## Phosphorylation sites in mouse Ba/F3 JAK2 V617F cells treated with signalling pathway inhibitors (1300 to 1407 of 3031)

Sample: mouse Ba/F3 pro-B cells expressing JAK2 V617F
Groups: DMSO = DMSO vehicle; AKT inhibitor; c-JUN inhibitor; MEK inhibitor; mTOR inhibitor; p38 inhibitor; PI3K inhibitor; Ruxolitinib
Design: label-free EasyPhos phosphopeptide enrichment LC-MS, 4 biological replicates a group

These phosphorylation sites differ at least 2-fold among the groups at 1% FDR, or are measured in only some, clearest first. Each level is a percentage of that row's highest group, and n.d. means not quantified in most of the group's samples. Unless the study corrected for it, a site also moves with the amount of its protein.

| symbol | residue | accession | protein name | DMSO | AKT inhibitor | c-JUN inhibitor | MEK inhibitor | mTOR inhibitor | p38 inhibitor | PI3K inhibitor | Ruxolitinib |
| --- | --- | --- | --- | --- | --- | --- | --- | --- | --- | --- | --- |
| Eri2 | S17 | Q5BKS4 | ERI1 exoribonuclease 2 | 38 | 71 | n.d. | 74 | n.d. | 31 | 53 | 100 |
| Mdn1 | S4749 | A2ANY6 | Midasin | 24 | 27 | 42 | 54 | 25 | 59 | 100 | 55 |
| Cwc25 | S307 and/or S309 | Q9DBF7 | Pre-mRNA-splicing factor CWC25 homolog | 100 | 40 | 30 | 57 | 51 | 45 | n.d. | 91 |
| Nop2 | S59 | Q922K7 | 28S rRNA (cytosine-C(5))-methyltransferase | 57 | 45 | 66 | 47 | 47 | n.d. | 46 | 100 |
| Tra2a | S94 | Q6PFR5 | Transformer-2 protein homolog alpha | 52 | 64 | 24 | 66 | 78 | 85 | 100 | 80 |
| Kri1 | S95 | Q8VDQ9 | Protein KRI1 homolog | 73 | 57 | 34 | 21 | 65 | n.d. | n.d. | 100 |
| Dnttip2 | S457 | Q8R2M2 | Deoxynucleotidyltransferase terminal-interacting protein 2 | n.d. | 28 | n.d. | n.d. | 55 | 33 | n.d. | 100 |
| Srrm1 | S779 | Q52KI8 | Serine/arginine repetitive matrix protein 1 | 29 | 81 | 81 | 84 | 70 | 53 | 37 | 100 |
| Mki67 | S2017 | E9PVX6 | Proliferation marker protein Ki-67 | 100 | 51 | 20 | 53 | 52 | 71 | 37 | 19 |
| Rps6ka5 | S375 and/or S380 | Q8C050 | Ribosomal protein S6 kinase alpha-5 | 48 | n.d. | n.d. | n.d. | 30 | n.d. | 36 | 100 |
| Esco2 | S68 | Q8CIB9 | N-acetyltransferase ESCO2 | 100 | 86 | 46 | 45 | 80 | 72 | 40 | 47 |
| Usp15 | S229 | Q8R5H1 | Ubiquitin carboxyl-terminal hydrolase 15 | 90 | 79 | 83 | 60 | 77 | 76 | 100 | 45 |
| Cenpc | S673 | P49452 | Centromere protein C | 18 | 52 | n.d. | 30 | 100 | 70 | n.d. | 34 |
| Inf2 | S1225 | Q0GNC1 | Inverted formin-2 | 57 | 55 | 46 | 30 | 41 | 29 | 61 | 100 |
| Rfc1 | T160 | P35601 | Replication factor C subunit 1 | 100 | 68 | 75 | 69 | 51 | 85 | 31 | 99 |
| Ybx1 | S3 | P62960 | Y-box-binding protein 1 | 97 | 97 | 84 | 100 | 82 | 77 | 44 | 84 |
| Dennd4c | S1274 | A6H8H2 | DENN domain-containing protein 4C | n.d. | n.d. | 79 | n.d. | 46 | 23 | 100 | n.d. |
| Zc3h14 | S515 | Q8BJ05 | Zinc finger CCCH domain-containing protein 14 | 100 | 46 | 73 | 78 | 49 | 68 | 78 | 56 |
| Safb | S626 | D3YXK2 | Scaffold attachment factor B1 | 100 | 51 | 46 | 72 | 68 | 73 | 52 | 42 |
| Mdm1 | S124 and/or S127 | Q9D067 | Nuclear protein MDM1 | 100 | n.d. | 25 | n.d. | 67 | n.d. | n.d. | n.d. |
| Kidins220 | S1704 | E9Q9B7 | Kinase D-interacting substrate of 220 kDa | 76 | 85 | 61 | 81 | 58 | 61 | 24 | 100 |
| Rhbdf2 | T183 and/or S188 | Q80WQ6 | Inactive rhomboid protein 2 | 100 | n.d. | n.d. | n.d. | n.d. | n.d. | n.d. | 20 |
| Nucks1 | S79 | Q80XU3 | Nuclear ubiquitous casein and cyclin-dependent kinase substrate 1 | 100 | 66 | 49 | 38 | 19 | 70 | 35 | 30 |
| Pdha1 | S300 | P35486 | Pyruvate dehydrogenase E1 component subunit alpha, somatic form, mitochondrial | 56 | 77 | 53 | 44 | 100 | 67 | 100 | 88 |
| Gramd1a | S265 | Q8VEF1 | Protein Aster-A | 16 | 31 | 100 | 50 | n.d. | 30 | 50 | 41 |
| Gab2 | S600 | Q9Z1S8 | GRB2-associated-binding protein 2 | 67 | 100 | 34 | 71 | 78 | 71 | 34 | 53 |
| Cul4b | S110 | A2A432 | Cullin-4B | 50 | 69 | 40 | 63 | 66 | 59 | 100 | 78 |
| Srrm2 | S1229 | Q8BTI8 | Serine/arginine repetitive matrix protein 2 | 44 | 58 | 100 | 50 | 87 | 62 | 49 | 88 |
| Arfgef1 | S1076 | G3X9K3 | Brefeldin A-inhibited guanine nucleotide-exchange protein 1 | 67 | 67 | 44 | 69 | n.d. | 38 | 58 | 100 |
| Pno1 | T8 | Q9CPS7 | RNA-binding protein PNO1 | 100 | 71 | n.d. | 54 | 83 | 40 | 54 | 71 |
| Hcls1 | S333 | P49710 | Hematopoietic lineage cell-specific protein | 80 | 62 | 59 | 84 | 64 | 87 | 47 | 100 |
| E2f8 | S20 | Q58FA4 | Transcription factor E2F8 | 100 | 67 | 43 | 92 | 42 | 94 | 80 | 58 |
| Eif2d | S241 | Q61211 | Eukaryotic translation initiation factor 2D | 58 | 57 | 29 | 20 | 35 | 53 | 50 | 100 |
| Rb1 | S804 | P13405 | Retinoblastoma-associated protein | 100 | 73 | 60 | 55 | 64 | 67 | 39 | 73 |
| Tomm22 | S15 | Q9CPQ3 | Mitochondrial import receptor subunit TOM22 homolog | 47 | 100 | n.d. | 61 | 62 | 90 | 38 | 85 |
| Rnps1 | S120 | Q99M28 | RNA-binding protein with serine-rich domain 1 | 41 | 100 | n.d. | n.d. | 40 | n.d. | n.d. | 30 |
| Relch | S180 and/or T183 and/or S186 | Q148V7 | RAB11-binding protein RELCH | 44 | 66 | 47 | 59 | 44 | 66 | 60 | 100 |
| Ccdc51 | S280 | Q3URS9 | Mitochondrial potassium channel | 36 | 39 | 100 | 39 | 71 | 38 | 19 | 21 |
| Slc16a1 | T462 | P53986 | Monocarboxylate transporter 1 | 67 | 67 | 46 | 82 | 53 | 73 | 100 | 50 |
| Cdk11b | S270 | P24788 | Cyclin-dependent kinase 11B | 48 | 74 | 100 | 82 | 74 | 91 | 62 | 94 |
| Kif4 | S802 | P33174 | Chromosome-associated kinesin KIF4 | 62 | 52 | 100 | 36 | 56 | 42 | 63 | 79 |
| Optn | S345 | Q8K3K8 | Optineurin | 36 | 80 | 100 | 61 | 97 | 58 | 47 | 23 |
| Phf12 | S661 | Q5SPL2 | PHD finger protein 12 | 80 | 60 | 100 | 57 | n.d. | 69 | 28 | 65 |
| Arhgef6 | S639 | Q8K4I3 | Rho guanine nucleotide exchange factor 6 | 44 | 48 | 100 | 58 | 75 | 47 | 51 | 59 |
| Mybbp1a | S1325 | Q7TPV4 | Myb-binding protein 1A | 59 | 62 | 100 | 61 | 76 | 47 | 69 | 76 |
| Srrm2 | T841 | Q8BTI8 | Serine/arginine repetitive matrix protein 2 | n.d. | n.d. | 32 | n.d. | 35 | n.d. | 100 | n.d. |
| Map7d1 | S460 | A2AJI0 | MAP7 domain-containing protein 1 | 94 | 95 | 20 | 34 | 88 | 100 | 86 | 80 |
| Phf10 | S326 | Q9D8M7 | PHD finger protein 10 | 74 | n.d. | 49 | n.d. | 52 | n.d. | 100 | n.d. |
| Zc3h13 | S907 | E9Q784 | Zinc finger CCCH domain-containing protein 13 | 54 | 100 | 25 | 70 | 24 | 80 | 34 | 88 |
| Nfil3 | S301 | O08750 | Nuclear factor interleukin-3-regulated protein | 65 | 61 | 100 | 50 | 84 | 71 | 66 | 41 |
| Cdca8 | S164 | Q8BHX3 | Borealin | 72 | 100 | 35 | 78 | 57 | 90 | 84 | n.d. |
| Zc3h13 | S1093 | E9Q784 | Zinc finger CCCH domain-containing protein 13 | 55 | 60 | 51 | 58 | 38 | 59 | 100 | 79 |
| Mideas | S34 | E9Q2I4 | Mitotic deacetylase associated SANT domain protein | 56 | 94 | 100 | 53 | 77 | 39 | 63 | 49 |
| Epb4.1 | S526 | A2A842 | Protein 4.1 | 67 | 83 | 86 | 53 | 100 | 77 | 39 | 42 |
| Atg16l1 | S287 | Q8C0J2 | Autophagy-related protein 16-1 | 65 | 100 | 39 | 80 | 67 | 53 | 64 | 94 |
| Ppp6r1 | T524 | Q7TSI3 | Serine/threonine-protein phosphatase 6 regulatory subunit 1 | 77 | 75 | 79 | 22 | 100 | 79 | 85 | 95 |
| Trappc14 | S517 | Q3UTZ3 | Trafficking protein particle complex subunit 14 | 40 | 46 | 25 | 100 | n.d. | 59 | 61 | 51 |
| Ube2o | S514 | Q6ZPJ3 | (E3-independent) E2 ubiquitin-conjugating enzyme UBE2O | 64 | 66 | 48 | 86 | 91 | 36 | 82 | 100 |
| Ppp2r5d | S565 | Q91V89 | Serine/threonine-protein phosphatase 2A 56 kDa regulatory subunit | 34 | 75 | 67 | 38 | 71 | 88 | 84 | 100 |
| Ptpn12 | S555 | P35831 | Tyrosine-protein phosphatase non-receptor type 12 | 45 | 98 | 37 | 61 | 63 | 71 | 100 | 62 |
| Wapal | S313 | B7ZP47 | Wings apart-like protein homolog | 60 | 71 | n.d. | 68 | 70 | 99 | 100 | 45 |
| Lrch4 | S21 | Q921G6 | Leucine-rich repeat and calponin homology domain-containing protein 4 | 91 | 65 | 42 | n.d. | 100 | 58 | 31 | n.d. |
| Kif20b | S950 | Q80WE4 | Kinesin-like protein KIF20B | n.d. | 22 | 100 | n.d. | n.d. | n.d. | 55 | n.d. |
| Zc3h11a | S677 | Q6NZF1 | Zinc finger CCCH domain-containing protein 11A | 100 | 64 | 61 | 73 | 63 | 71 | 78 | 49 |
| Taf6 | S532 | Q62311 | Transcription initiation factor TFIID subunit 6 | 84 | 53 | 100 | 47 | 72 | 68 | 69 | 45 |
| Arhgap11a | S659 | Q80Y19 | Rho GTPase-activating protein 11A | 60 | 77 | 65 | 67 | 58 | 48 | 100 | 63 |
| Ncaph | S25 | Q8C156 | Condensin complex subunit 2 | 70 | 78 | 44 | 65 | 81 | 100 | 88 | 44 |
| Smg9 | S32 | Q9DB90 | Nonsense-mediated mRNA decay factor SMG9 | 84 | 60 | 100 | 68 | 79 | 70 | 46 | 57 |
| Nckap5l | S447 | Q6GQX2 | Nck-associated protein 5-like | 31 | 63 | 30 | 53 | 73 | 61 | 100 | n.d. |
| Dmxl2 | S1141 and/or S1144 | Q8BPN8 | DmX-like protein 2 | 51 | n.d. | 31 | 53 | 35 | 42 | 33 | 100 |
| Map3k3 | S166 | Q61084 | Mitogen-activated protein kinase kinase kinase 3 | 100 | 88 | 44 | 87 | 88 | 67 | 30 | 36 |
| Safb | S354 | D3YXK2 | Scaffold attachment factor B1 | 38 | n.d. | 100 | n.d. | 45 | 60 | 30 | 76 |
| Znf609 | T745 | Q8BZ47 | Zinc finger protein 609 | n.d. | 60 | 32 | n.d. | 56 | n.d. | 100 | n.d. |
| Arhgap27 | S632 | A2AB59 | Rho GTPase-activating protein 27 | 86 | 93 | 21 | 67 | 64 | 85 | 55 | 100 |
| Mcrs1 | S27 | Q99L90 | Microspherule protein 1 | 64 | 77 | 40 | 73 | 65 | 56 | 85 | 100 |
| Incenp | T189 | Q9WU62 | Inner centromere protein | 48 | 100 | 61 | n.d. | 63 | 55 | 61 | 64 |
| Ptpn12 | T569 | P35831 | Tyrosine-protein phosphatase non-receptor type 12 | n.d. | 100 | n.d. | 25 | 96 | n.d. | 44 | n.d. |
| Snip1 | S48 | Q8BIZ6 | Smad nuclear-interacting protein 1 | 69 | n.d. | 37 | 65 | 58 | 100 | 66 | 96 |
| Snrnp200 | S225 | Q6P4T2 | U5 small nuclear ribonucleoprotein 200 kDa helicase | 48 | 52 | 100 | 64 | 86 | 57 | 41 | 46 |
| Ncoa4 | S559 | Q5U4H9 | Nuclear receptor coactivator 4 | 54 | 100 | 50 | 50 | 35 | 56 | 42 | 81 |
| Atf2 | S248 | P16951 | Cyclic AMP-dependent transcription factor ATF-2 | 51 | 54 | 100 | 41 | 58 | 50 | n.d. | 50 |
| Vamp8 | T54 | O70404 | Vesicle-associated membrane protein 8 | 68 | 100 | 43 | 72 | 61 | 68 | 75 | 68 |
| Rtn4 | S838 | Q99P72 | Reticulon-4 | 100 | 66 | 24 | 46 | n.d. | n.d. | n.d. | 91 |
| Lsg1 | S270 | Q3UM18 | Large subunit GTPase 1 homolog | 50 | 45 | 51 | 36 | 24 | 56 | 59 | 100 |
| Srrm2 | S433 | Q8BTI8 | Serine/arginine repetitive matrix protein 2 | 58 | 49 | 32 | 72 | 52 | 100 | 78 | 83 |
| Psd4 | S427 | Q8BLR5 | PH and SEC7 domain-containing protein 4 | 45 | 45 | 68 | 25 | 42 | 47 | 100 | 70 |
| Slc9a1 | S793 | Q61165 | Sodium/hydrogen exchanger 1 | 38 | 31 | n.d. | 47 | 38 | 37 | 100 | 34 |
| Prrc2c | S2638 | Q3TLH4 | Protein PRRC2C | n.d. | 54 | 43 | 100 | 75 | 87 | 93 | 70 |
| Nkap | S155 | Q9D0F4 | NF-kappa-B-activating protein | n.d. | 22 | 93 | 100 | 53 | 62 | 74 | 58 |
| Glcci1 | S99 | Q8K3I9 | Glucocorticoid-induced transcript 1 protein | 91 | 23 | 62 | 100 | 74 | 97 | 53 | 57 |
| Aff4 | S482 | Q9ESC8 | AF4/FMR2 family member 4 | 45 | 38 | 63 | 31 | 43 | 100 | 77 | 71 |
| Dlgap5 | S328 | Q8K4R9 | Disks large-associated protein 5 | 70 | 100 | 63 | 59 | 72 | 65 | 60 | 43 |
| Eif3c | S907 | Q8R1B4 | Eukaryotic translation initiation factor 3 subunit C | 67 | 46 | 80 | n.d. | 39 | n.d. | 92 | 100 |
| Hdgf | S133 | P51859 | Hepatoma-derived growth factor | 42 | 74 | 26 | 100 | 35 | 62 | 24 | 60 |
| Huwe1 | S3922 | Q7TMY8 | E3 ubiquitin-protein ligase HUWE1 | 71 | 70 | 81 | 27 | 66 | 100 | 45 | 56 |
| Dkc1 | S451 | Q9ESX5 | H/ACA ribonucleoprotein complex subunit DKC1 | 50 | 72 | 65 | 76 | 61 | 89 | 78 | 100 |
| Cracd | S309 | Q5PR69 | Capping protein-inhibiting regulator of actin dynamics | 83 | 59 | n.d. | 100 | 75 | 24 | n.d. | 50 |
| Zdhhc5 | S554 | Q8VDZ4 | Palmitoyltransferase ZDHHC5 | 100 | 49 | 61 | 62 | 55 | 68 | 46 | 76 |
| Rps6ka3 | S369 | P18654 | Ribosomal protein S6 kinase alpha-3 | 88 | 100 | 84 | 46 | 97 | 84 | 67 | 57 |
| Eif3c | S11 | Q8R1B4 | Eukaryotic translation initiation factor 3 subunit C | 57 | 72 | 69 | 69 | 50 | 74 | 44 | 100 |
| Rbm6 | S1020 | S4R1W5 | RNA binding motif protein 6 | n.d. | 49 | 100 | 51 | 67 | 54 | 44 | n.d. |
| Setd1b | S1678 and/or S1682 | Q8CFT2 | Histone-lysine N-methyltransferase SETD1B | 67 | 43 | 77 | 61 | 76 | 50 | 39 | 100 |
| Itpkb | S42 and/or S48 | B2RXC2 | Kinase | 77 | 57 | n.d. | n.d. | 100 | 70 | 43 | 36 |
| Rai1 | S875 | Q61818 | Retinoic acid-induced protein 1 | 85 | 75 | 100 | 80 | 93 | 90 | 38 | 75 |
| P2ry1 | S352 | P49650 | P2Y purinoceptor 1 | 53 | 100 | 74 | 69 | 75 | 74 | 31 | 69 |
| Rif1 | S2144 | Q6PR54 | Telomere-associated protein RIF1 | n.d. | n.d. | 70 | 22 | 77 | 14 | 100 | n.d. |
| Hnrnpc | S246 | Q9Z204 | Heterogeneous nuclear ribonucleoproteins C1/C2 | 100 | 68 | 21 | 79 | 42 | 45 | 46 | 90 |
| Ranbp10 | S358 | Q6VN19 | Ran-binding protein 10 | 52 | 69 | 58 | 51 | 54 | 33 | 54 | 100 |